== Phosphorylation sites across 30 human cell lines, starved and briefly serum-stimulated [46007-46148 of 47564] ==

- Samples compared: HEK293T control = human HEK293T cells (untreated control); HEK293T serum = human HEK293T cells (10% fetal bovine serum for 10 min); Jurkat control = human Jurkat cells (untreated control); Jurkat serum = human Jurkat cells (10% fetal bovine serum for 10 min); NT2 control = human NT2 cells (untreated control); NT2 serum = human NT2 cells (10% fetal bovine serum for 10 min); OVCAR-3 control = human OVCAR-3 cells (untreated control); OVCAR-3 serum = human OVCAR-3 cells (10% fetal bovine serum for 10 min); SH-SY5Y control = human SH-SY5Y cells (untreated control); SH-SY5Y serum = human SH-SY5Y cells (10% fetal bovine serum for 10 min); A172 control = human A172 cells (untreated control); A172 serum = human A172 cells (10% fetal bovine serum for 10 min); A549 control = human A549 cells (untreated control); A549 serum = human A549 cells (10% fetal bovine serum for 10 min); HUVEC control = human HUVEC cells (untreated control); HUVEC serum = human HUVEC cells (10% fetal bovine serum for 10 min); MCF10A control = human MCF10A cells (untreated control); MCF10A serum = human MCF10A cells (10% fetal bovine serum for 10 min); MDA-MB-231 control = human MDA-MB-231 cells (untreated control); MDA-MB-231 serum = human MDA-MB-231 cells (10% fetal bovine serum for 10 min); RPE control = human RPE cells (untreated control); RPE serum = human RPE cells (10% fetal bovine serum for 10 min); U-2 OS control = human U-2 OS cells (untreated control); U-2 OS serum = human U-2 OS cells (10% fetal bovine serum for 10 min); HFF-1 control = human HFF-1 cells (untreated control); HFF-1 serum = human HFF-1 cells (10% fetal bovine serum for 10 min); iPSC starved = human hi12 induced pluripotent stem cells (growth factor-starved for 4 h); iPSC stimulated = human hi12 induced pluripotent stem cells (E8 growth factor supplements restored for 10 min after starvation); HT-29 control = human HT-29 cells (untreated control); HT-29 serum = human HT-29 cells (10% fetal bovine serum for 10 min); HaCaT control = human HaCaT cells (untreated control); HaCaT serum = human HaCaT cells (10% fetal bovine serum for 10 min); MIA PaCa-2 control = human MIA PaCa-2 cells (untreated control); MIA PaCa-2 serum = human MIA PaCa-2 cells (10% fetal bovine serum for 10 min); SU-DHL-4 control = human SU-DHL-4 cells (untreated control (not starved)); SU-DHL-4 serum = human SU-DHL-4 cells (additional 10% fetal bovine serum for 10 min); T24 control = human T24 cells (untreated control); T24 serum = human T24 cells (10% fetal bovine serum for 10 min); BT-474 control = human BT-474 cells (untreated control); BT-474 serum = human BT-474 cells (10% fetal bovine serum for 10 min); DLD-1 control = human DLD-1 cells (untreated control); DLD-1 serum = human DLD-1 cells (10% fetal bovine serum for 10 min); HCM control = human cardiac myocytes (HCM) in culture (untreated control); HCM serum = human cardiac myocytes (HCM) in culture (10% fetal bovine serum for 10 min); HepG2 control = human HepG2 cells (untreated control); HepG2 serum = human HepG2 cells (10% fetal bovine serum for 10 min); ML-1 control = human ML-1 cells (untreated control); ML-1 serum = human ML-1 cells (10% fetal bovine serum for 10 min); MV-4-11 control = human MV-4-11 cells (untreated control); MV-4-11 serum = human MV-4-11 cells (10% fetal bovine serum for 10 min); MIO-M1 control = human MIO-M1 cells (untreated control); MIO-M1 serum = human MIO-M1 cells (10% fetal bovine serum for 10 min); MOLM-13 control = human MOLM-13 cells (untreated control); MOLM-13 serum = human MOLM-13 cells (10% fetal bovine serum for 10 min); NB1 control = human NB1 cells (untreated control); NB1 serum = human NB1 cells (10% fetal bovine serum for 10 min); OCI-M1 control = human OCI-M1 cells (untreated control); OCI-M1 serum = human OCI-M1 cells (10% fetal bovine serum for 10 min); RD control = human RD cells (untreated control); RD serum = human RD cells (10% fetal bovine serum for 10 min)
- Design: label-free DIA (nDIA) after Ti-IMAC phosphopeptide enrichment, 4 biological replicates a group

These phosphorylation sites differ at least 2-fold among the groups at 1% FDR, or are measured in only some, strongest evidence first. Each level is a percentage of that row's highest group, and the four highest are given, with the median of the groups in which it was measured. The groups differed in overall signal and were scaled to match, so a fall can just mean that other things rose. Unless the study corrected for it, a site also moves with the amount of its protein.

Gene name	Site	Accession	Protein	Levels
FOXM1	S732	Q08050	Forkhead box protein M1	SH-SY5Y serum (100), OVCAR-3 control (65), SH-SY5Y control (13), OVCAR-3 serum (13)
TGFBR2	S416	P37173	TGF-beta receptor type-2	T24 serum (100), OVCAR-3 serum (76), OVCAR-3 control (71), RPE serum (55), median of 8 (45)
PTK2B	S399	Q14289	Protein-tyrosine kinase 2-beta	MV-4-11 control (100), MCF10A serum (33), MV-4-11 serum (25), MCF10A control (13)
HDAC4	S215	P56524	Histone deacetylase 4	Jurkat serum (100), Jurkat control (91), RD control (43), RD serum (36)
PLEKHA6	S488	Q9Y2H5	Pleckstrin homology domain-containing family A member 6	MCF10A serum (100), MCF10A control (16)
HSH2D	Y265	Q96JZ2	Hematopoietic SH2 domain-containing protein	MOLM-13 control (100), MOLM-13 serum (18)
COL17A1	S400	Q9UMD9	Collagen alpha-1(XVII) chain	HaCaT control (100), HaCaT serum (63), MCF10A control (31), MCF10A serum (29)
NIT2	S133	Q9NQR4	Omega-amidase NIT2	MOLM-13 control (100), MOLM-13 serum (82), Jurkat serum (65), Jurkat control (49), median of 6 (49)
NIBAN1	S592	Q9BZQ8	Protein Niban 1	MIO-M1 control (100), MDA-MB-231 control (50), MIO-M1 serum (41), OVCAR-3 control (38), median of 6 (38)
POU2F2	S279	P09086	POU domain, class 2, transcription factor 2	MOLM-13 control (100), MOLM-13 serum (13)
ARHGEF16	S77	Q5VV41	Rho guanine nucleotide exchange factor 16	DLD-1 serum (100), OVCAR-3 control (81), OVCAR-3 serum (81), BT-474 serum (75), median of 10 (67)
CHSY3	S440	Q70JA7	Chondroitin sulfate synthase 3	HFF-1 control (100), HFF-1 serum (91), HCM serum (27), HCM control (27)
NFKBIB	S183	Q15653	NF-kappa-B inhibitor beta	SU-DHL-4 serum (100), SU-DHL-4 control (57), MV-4-11 control (17), MV-4-11 serum (14)
NDRG1	S332	Q92597	Protein NDRG1	HCM serum (100), HCM control (74), OVCAR-3 control (60), OVCAR-3 serum (35)
CLDN3	T204	O15551	Claudin-3	HT-29 control (100), HT-29 serum (96), iPSC stimulated (48), iPSC starved (37)
TSPYL1	S142	Q9H0U9	Testis-specific Y-encoded-like protein 1	ML-1 serum (100), ML-1 control (18)
MIDN	S209	Q504T8	Midnolin	HaCaT serum (100), HaCaT control (14)
USP4	Y417	Q13107	Ubiquitin carboxyl-terminal hydrolase 4	HUVEC control (100), HUVEC serum (18)
ZSCAN5A	S237	Q9BUG6	Zinc finger and SCAN domain-containing protein 5A	MV-4-11 control (100), MV-4-11 serum (73), RD serum (21), RD control (17)
SALL4	S719	Q9UJQ4	Sal-like protein 4	iPSC starved (100), iPSC stimulated (95), NT2 control (52), NT2 serum (35)
SSX2IP	S591	Q9Y2D8	Afadin- and alpha-actinin-binding protein	OCI-M1 control (100), OCI-M1 serum (68), Jurkat serum (43), Jurkat control (28), median of 6 (28)
VTI1A	Y136	Q96AJ9	Vesicle transport through interaction with t-SNAREs homolog 1A	MCF10A serum (100), MCF10A control (54), MV-4-11 serum (18), MV-4-11 control (16)
WDR44	S71	Q5JSH3	WD repeat-containing protein 44	iPSC starved (100), ML-1 control (28), ML-1 serum (25), iPSC stimulated (14)
CCT6A	Y229	P40227	T-complex protein 1 subunit zeta	SU-DHL-4 control (100), MV-4-11 control (96), MOLM-13 serum (79), MOLM-13 control (71), median of 8 (57)
TESPA1	S149	A2RU30	Protein TESPA1	SU-DHL-4 control (100), SU-DHL-4 serum (85), OCI-M1 serum (38), OCI-M1 control (38)
WDR36	S805	Q8NI36	WD repeat-containing protein 36	RD control (100), RD serum (90), ML-1 control (39), ML-1 serum (23)
IMMT	S121	Q16891	MICOS complex subunit MIC60	NB1 serum (100), NB1 control (77), RD control (52), RD serum (50), median of 6 (50)
HLA-E	S347	P13747	HLA class I histocompatibility antigen, alpha chain E	MV-4-11 serum (100), Jurkat serum (90), OCI-M1 serum (84), MV-4-11 control (73), median of 12 (58)
ZNF496	S301	Q96IT1	Zinc finger protein 496	RD control (100), RD serum (18)
POP1	S291	Q99575	Ribonucleases P/MRP protein subunit POP1	MOLM-13 control (100), OCI-M1 control (99), MOLM-13 serum (89), DLD-1 serum (63), median of 12 (31)
SCN5A	S577	Q14524	Sodium channel protein type 5 subunit alpha	RD serum (100), A172 control (54), A172 serum (47), RD control (16)
ARHGAP24	S391	Q8N264	Rho GTPase-activating protein 24	HUVEC serum (100), HUVEC control (96), HCM serum (61), MIO-M1 serum (51), median of 8 (44)
SNX8	S283	Q9Y5X2	Sorting nexin-8	SU-DHL-4 control (100), SU-DHL-4 serum (78), U-2 OS serum (18), U-2 OS control (15)
AKR1B10	S211	O60218	Aldo-keto reductase family 1 member B10	A549 serum (100), A549 control (13)
DOK3	Y398	Q7L591	Docking protein 3	MV-4-11 control (100), MV-4-11 serum (71), SU-DHL-4 serum (24), SU-DHL-4 control (18)
KLF13	S287	Q9Y2Y9	Krueppel-like factor 13	MCF10A serum (100), MCF10A control (92), MV-4-11 control (57), U-2 OS serum (26), median of 6 (26)
PPFIA1	S773	Q13136	Liprin-alpha-1	ML-1 serum (100), ML-1 control (13)
SLAIN1	S403	Q8ND83	SLAIN motif-containing protein 1	NT2 control (100), SH-SY5Y control (88), HEK293T control (60), HEK293T serum (50), median of 10 (41)
TALDO1	S205	P37837	Transaldolase	MV-4-11 serum (100), HT-29 serum (99), MV-4-11 control (90), HT-29 control (72), median of 10 (57)
ZMYM1	S16	Q5SVZ6	Zinc finger MYM-type protein 1	iPSC starved (100), iPSC stimulated (88), RD serum (69), RD control (43), median of 6 (43)
PRP4K	S381	Q13523	Serine/threonine-protein kinase PRP4 homolog	SH-SY5Y control (100), HEK293T control (72), SH-SY5Y serum (27), HEK293T serum (18)
NAB1	S457	Q13506	NGFI-A-binding protein 1	OVCAR-3 control (100), Jurkat control (62), OVCAR-3 serum (54), Jurkat serum (13)
AKAP6	T1947	Q13023	A-kinase anchor protein 6	RD serum (100), RD control (74), OVCAR-3 serum (25), OVCAR-3 control (19)
CNTRL	S1647	Q7Z7A1	Centriolin	SU-DHL-4 serum (100), SU-DHL-4 control (17)
RIMS4	S254	Q9H426	Regulating synaptic membrane exocytosis protein 4	NB1 control (100), HEK293T control (77), iPSC starved (73), NB1 serum (64), median of 8 (43)
ZBTB7A	T517	O95365	Zinc finger and BTB domain-containing protein 7A	HFF-1 serum (100), HFF-1 control (25)
DPYSL2	T280	Q16555	Dihydropyrimidinase-related protein 2	SH-SY5Y serum (100), SH-SY5Y control (15)
PSD3	S911	Q9NYI0	PH and SEC7 domain-containing protein 3	HCM control (100), HCM serum (20)
CDK2AP1	Y35	O14519	Cyclin-dependent kinase 2-associated protein 1	SH-SY5Y control (100), SH-SY5Y serum (16)
C1orf226	S30	A1L170	Uncharacterized protein C1orf226	ML-1 serum (100), ML-1 control (14)
PVRIG	S210	Q6DKI7	Transmembrane protein PVRIG	Jurkat control (100), Jurkat serum (78), SU-DHL-4 control (39), SU-DHL-4 serum (38)
COL3A1	S1320	P02461	Collagen alpha-1(III) chain	HCM control (100), HCM serum (97), RD control (26), RD serum (15)
MCM5	S417	P33992	DNA replication licensing factor MCM5	MOLM-13 serum (100), MOLM-13 control (46), OCI-M1 control (26), OCI-M1 serum (14)
COL4A3	T573	Q01955	Collagen alpha-3(IV) chain	A549 serum (100), A549 control (13)
RETREG2	S311	Q8NC44	Reticulophagy regulator 2	Jurkat serum (100), Jurkat control (16)
CLTC	Y1137	Q00610	Clathrin heavy chain 1	MV-4-11 control (100), MV-4-11 serum (13)
PSMD11	S17	O00231	26S proteasome non-ATPase regulatory subunit 11	DLD-1 serum (100), DLD-1 control (17)
NFATC2	S761	Q13469	Nuclear factor of activated T-cells, cytoplasmic 2	HepG2 control (100), HepG2 serum (16)
ATP5PF	S65	P18859	ATP synthase peripheral stalk subunit F6, mitochondrial	MV-4-11 serum (100), MV-4-11 control (64), iPSC stimulated (41), HUVEC serum (36), median of 8 (26)
KIF26A	S1654	Q9ULI4	Kinesin-like protein KIF26A	NB1 serum (100), NB1 control (15)
UBXN10	S93	Q96LJ8	UBX domain-containing protein 10	NT2 serum (100), NT2 control (83), ML-1 serum (53), MOLM-13 control (50), median of 6 (50)
CTNND1	Y280	O60716	Catenin delta-1	OVCAR-3 serum (100), MCF10A serum (57), OVCAR-3 control (45), MCF10A control (16)
FRZB	S5	Q92765	Secreted frizzled-related protein 3	NB1 control (100), NB1 serum (22)
FBRSL1	S352	Q9HCM7	Fibrosin-1-like protein	SH-SY5Y control (100), SH-SY5Y serum (73), MV-4-11 control (63), MV-4-11 serum (55), median of 8 (35)
EIF2S2	T11	P20042	Eukaryotic translation initiation factor 2 subunit 2	RD serum (100), RD control (83), DLD-1 control (63), HEK293T serum (36), median of 6 (36)
APEX1	S252	P27695	DNA repair nuclease/redox regulator APEX1	MV-4-11 serum (100), MV-4-11 control (51), MOLM-13 serum (24), MOLM-13 control (20)
ROBO4	S916	Q8WZ75	Roundabout homolog 4	HUVEC serum (100), HUVEC control (15)
BLTP3A	S755	Q6BDS2	Bridge-like lipid transfer protein family member 3A	Jurkat control (100), Jurkat serum (99), SU-DHL-4 serum (40), SU-DHL-4 control (34)
EXOSC10	S636	Q01780	Exosome complex component 10	HT-29 control (100), HT-29 serum (68), HUVEC serum (35), HUVEC control (34), median of 6 (34)
ZFP64	S226	Q9NTW7	Zinc finger protein 64	OVCAR-3 serum (100), OVCAR-3 control (94), T24 control (27), T24 serum (15)
WDR36	S399	Q8NI36	WD repeat-containing protein 36	OCI-M1 serum (100), OCI-M1 control (96), U-2 OS serum (77), U-2 OS control (54), median of 8 (38)
SNX29P2	T69	Q8IUI4	Putative protein SNX29P2	SU-DHL-4 control (100), SU-DHL-4 serum (15)
ACTR3	Y109	P61158	Actin-related protein 3	MV-4-11 serum (100), MOLM-13 control (76), MOLM-13 serum (54), MV-4-11 control (39), median of 6 (39)
PRPF8	T2044	Q6P2Q9	Pre-mRNA-processing-splicing factor 8	HaCaT serum (100), HaCaT control (16)
POLR2B	T901	P30876	DNA-directed RNA polymerase II subunit RPB2	RD serum (100), RD control (14)
FKBP15	S1053	Q5T1M5	FK506-binding protein 15	ML-1 serum (100), ML-1 control (14)
OSBPL6	T295	Q9BZF3	Oxysterol-binding protein-related protein 6	HCM serum (100), HCM control (19)
LMO7	S1400	Q8WWI1	LIM domain only protein 7	HT-29 control (100), HCM control (62), HCM serum (44), HT-29 serum (35)
MIER2	S11	Q8N344	Mesoderm induction early response protein 2	NT2 control (100), Jurkat control (85), HEK293T control (79), iPSC starved (77), median of 12 (54)
MAP3K21	S643	Q5TCX8	Mitogen-activated protein kinase kinase kinase 21	HEK293T serum (100), MCF10A control (97), NT2 serum (85), HEK293T control (77), median of 14 (49)
CARMIL3	T1260	Q8ND23	Capping protein, Arp2/3 and myosin-I linker protein 3	NB1 control (100), NB1 serum (16)
HAND2	S33	P61296	Heart- and neural crest derivatives-expressed protein 2	SH-SY5Y serum (100), SH-SY5Y control (27)
SMG5	S838	Q9UPR3	Nonsense-mediated mRNA decay factor SMG5	HEK293T serum (100), U-2 OS serum (88), HEK293T control (71), NT2 control (69), median of 12 (53)
ZBTB20	S389	Q9HC78	Zinc finger and BTB domain-containing protein 20	A172 control (100), A172 serum (63), U-2 OS serum (37), U-2 OS control (17)
USP43	S1083	Q70EL4	Ubiquitin carboxyl-terminal hydrolase 43	OVCAR-3 control (100), OVCAR-3 serum (76), MCF10A serum (33), MCF10A control (27)
HIGD2A	Y29	Q9BW72	HIG1 domain family member 2A, mitochondrial	RPE control (100), SU-DHL-4 control (87), Jurkat serum (81), SU-DHL-4 serum (78), median of 10 (66)
SVIL	T736	O95425	Supervillin	HFF-1 control (100), HFF-1 serum (13)
SKA3	S313	Q8IX90	Spindle and kinetochore-associated protein 3	U-2 OS serum (100), DLD-1 serum (91), U-2 OS control (16), DLD-1 control (15)
GRAP2	S41	O75791	GRB2-related adapter protein 2	Jurkat control (100), Jurkat serum (92), OCI-M1 serum (38), OCI-M1 control (36)
PCK2	S34	Q16822	Phosphoenolpyruvate carboxykinase [GTP], mitochondrial	HepG2 control (100), HepG2 serum (95), OCI-M1 control (33), OCI-M1 serum (27)
TTYH2	S512	Q9BSA4	Protein tweety homolog 2	ML-1 control (100), ML-1 serum (14)
GPATCH8	S499	Q9UKJ3	G patch domain-containing protein 8	MIO-M1 control (100), NT2 serum (66), MIO-M1 serum (52), NT2 control (39), median of 10 (36)
INSYN2B	Y209	A6NMK8	Protein INSYN2B	RPE serum (100), RPE control (14)
LAP3	S269	P28838	Cytosol aminopeptidase	MOLM-13 serum (100), OCI-M1 control (94), HepG2 serum (72), SU-DHL-4 control (54), median of 8 (53)
NOSIP	S26	Q9Y314	Nitric oxide synthase-interacting protein	iPSC stimulated (100), iPSC starved (71), OVCAR-3 serum (61), HaCaT control (47), median of 10 (40)
CACNA1H	S2231	O95180	Voltage-dependent T-type calcium channel subunit alpha-1H	ML-1 control (100), ML-1 serum (22)
CTPS1	T25	P17812	CTP synthase 1	SU-DHL-4 control (100), SU-DHL-4 serum (73), MOLM-13 serum (31), MOLM-13 control (29)
SSBP3	S381	Q9BWW4	Single-stranded DNA-binding protein 3	OCI-M1 serum (100), OCI-M1 control (89), Jurkat serum (39), Jurkat control (21)
GTPBP1	S77	O00178	GTP-binding protein 1	OCI-M1 control (100), OCI-M1 serum (14)
SLC18B1	S21	Q6NT16	MFS-type transporter SLC18B1	HEK293T serum (100), HepG2 serum (56), HEK293T control (53), OCI-M1 control (52), median of 8 (42)
EPPK1	S1566	P58107	Epiplakin	HepG2 control (100), HepG2 serum (57), HT-29 serum (24), HT-29 control (17)
ZNF518A	T512	Q6AHZ1	Zinc finger protein 518A	A549 serum (100), SH-SY5Y control (91), SH-SY5Y serum (80), SU-DHL-4 serum (80), median of 10 (57)
CSF1R	S713	P07333	Macrophage colony-stimulating factor 1 receptor	MV-4-11 serum (100), MV-4-11 control (97), MOLM-13 serum (54), MOLM-13 control (36)
TMEM39A	T51	Q9NV64	Transmembrane protein 39A	OVCAR-3 control (100), Jurkat control (90), OVCAR-3 serum (61), RPE control (57), median of 6 (57)
PCDHGB7	S795	Q9Y5F8	Protocadherin gamma-B7	RPE control (100), RPE serum (14)
SALL4	S852	Q9UJQ4	Sal-like protein 4	iPSC starved (100), iPSC stimulated (99), NT2 control (49), NT2 serum (44)
ZNF407	S1203	Q9C0G0	Zinc finger protein 407	SU-DHL-4 control (100), MV-4-11 serum (89), Jurkat control (79), Jurkat serum (73), median of 10 (64)
HSPH1	T63	Q92598	Heat shock protein 105 kDa	MOLM-13 serum (100), MOLM-13 control (77), SU-DHL-4 control (74), SU-DHL-4 serum (21)
MTREX	S189	P42285	Exosome RNA helicase MTR4	Jurkat serum (100), Jurkat control (89), OCI-M1 control (33), OCI-M1 serum (28)
HSP90AB1	S587	P08238	Heat shock protein HSP 90-beta	RD control (100), RD serum (70), MV-4-11 serum (53), MV-4-11 control (21)
MYH9	T1221	P35579	Myosin-9	MV-4-11 serum (100), MV-4-11 control (96), SU-DHL-4 serum (26), SU-DHL-4 control (23)
BLM	S53 and/or T57	P54132	RecQ-like DNA helicase BLM	SH-SY5Y control (100), iPSC stimulated (94), iPSC starved (92), T24 control (70), median of 10 (58)
KCNB2	S488	Q92953	Potassium voltage-gated channel subfamily B member 2	HEK293T control (100), HEK293T serum (17)
EPG5	S943	Q9HCE0	Ectopic P granules protein 5 homolog	HCM serum (100), HCM control (18)
ZNF185	S306	O15231	Zinc finger protein 185	OVCAR-3 control (100), OVCAR-3 serum (16)
PPFIA3	S512	O75145	Liprin-alpha-3	RD control (100), SH-SY5Y control (84), RD serum (69), SH-SY5Y serum (14)
APOBR	T1063	Q0VD83	Apolipoprotein B receptor	MOLM-13 serum (100), OCI-M1 serum (98), OCI-M1 control (98), MOLM-13 control (29)
PPP6R3	T518	Q5H9R7	Serine/threonine-protein phosphatase 6 regulatory subunit 3	Jurkat serum (100), Jurkat control (21)
KIAA1549	T1757	Q9HCM3	UPF0606 protein KIAA1549	SH-SY5Y serum (100), SH-SY5Y control (21)
JCAD	S144	Q9P266	Junctional cadherin 5-associated protein	HFF-1 control (100), HEK293T control (37), HFF-1 serum (37), HEK293T serum (15)
MEF2C	S445	Q06413	Myocyte-specific enhancer factor 2C	MV-4-11 serum (100), MV-4-11 control (51), OCI-M1 serum (26), SU-DHL-4 serum (23), median of 6 (23)
MAP2	S1562	P11137	Microtubule-associated protein 2	U-2 OS control (100), U-2 OS serum (64), A172 control (60), A172 serum (29), median of 6 (29)
LEMD3	Y24	Q9Y2U8	Inner nuclear membrane protein Man1	OVCAR-3 serum (100), OVCAR-3 control (18)
ANKRD27	S970	Q96NW4	Ankyrin repeat domain-containing protein 27	MOLM-13 serum (100), MOLM-13 control (83), NT2 control (51), BT-474 control (50), median of 14 (38)
MAPKBP1	S761	O60336	Mitogen-activated protein kinase-binding protein 1	HaCaT control (100), HaCaT serum (82), SU-DHL-4 control (43), SU-DHL-4 serum (28)
DOP1B	S1021	Q9Y3R5	Protein DOP1B	Jurkat control (100), Jurkat serum (15)
SH3D19	S151	Q5HYK7	SH3 domain-containing protein 19	RPE control (100), ML-1 control (90), RPE serum (24), ML-1 serum (16)
NFAT5	S649	O94916	Nuclear factor of activated T-cells 5	NT2 control (100), NT2 serum (18)
MAGEA10	S325	P43363	Melanoma-associated antigen 10	U-2 OS serum (100), U-2 OS control (15)
TGFB1I1	Y38	O43294	Transforming growth factor beta-1-induced transcript 1 protein	MIA PaCa-2 serum (100), MIA PaCa-2 control (16)
IGSF9	T826	Q9P2J2	Protein turtle homolog A	OVCAR-3 serum (100), OVCAR-3 control (76), BT-474 serum (64), BT-474 control (52), median of 8 (39)
ELAVL4	S131	P26378	ELAV-like protein 4	NB1 control (100), NB1 serum (72), SH-SY5Y control (35), SH-SY5Y serum (34)
ZBTB1	S301	Q9Y2K1	Zinc finger and BTB domain-containing protein 1	T24 serum (100), SU-DHL-4 serum (28), SU-DHL-4 control (17), T24 control (14)
RALY	S8	Q9UKM9	RNA-binding protein Raly	SU-DHL-4 control (100), SU-DHL-4 serum (96), MOLM-13 control (24), MOLM-13 serum (17)
KLRG2	S209	A4D1S0	Killer cell lectin-like receptor subfamily G member 2	NT2 serum (100), OVCAR-3 control (100), NT2 control (83), OVCAR-3 serum (73), median of 6 (73)
SLC4A2	S232	P04920	Anion exchange protein 2	OVCAR-3 control (100), OVCAR-3 serum (92), A549 serum (31), A549 control (25)
ALDH1A3	Y437	P47895	Retinaldehyde dehydrogenase 3	T24 control (100), T24 serum (96), RPE serum (58), RPE control (46), median of 6 (46)
LGALS9	S289	O00182	Galectin-9	OCI-M1 serum (100), OCI-M1 control (100), MOLM-13 serum (37), MOLM-13 control (25)
IGF2BP1	S313	Q9NZI8	Insulin-like growth factor 2 mRNA-binding protein 1	T24 serum (100), T24 control (17)
PTK2B	Y881	Q14289	Protein-tyrosine kinase 2-beta	SU-DHL-4 control (100), SU-DHL-4 serum (89), MOLM-13 control (16), MOLM-13 serum (14)
MYO10	S660	Q9HD67	Unconventional myosin-X	DLD-1 control (100), DLD-1 serum (64), iPSC stimulated (24), iPSC starved (22)
MS4A1	T11	P11836	B-lymphocyte antigen CD20	SU-DHL-4 serum (100), SU-DHL-4 control (29)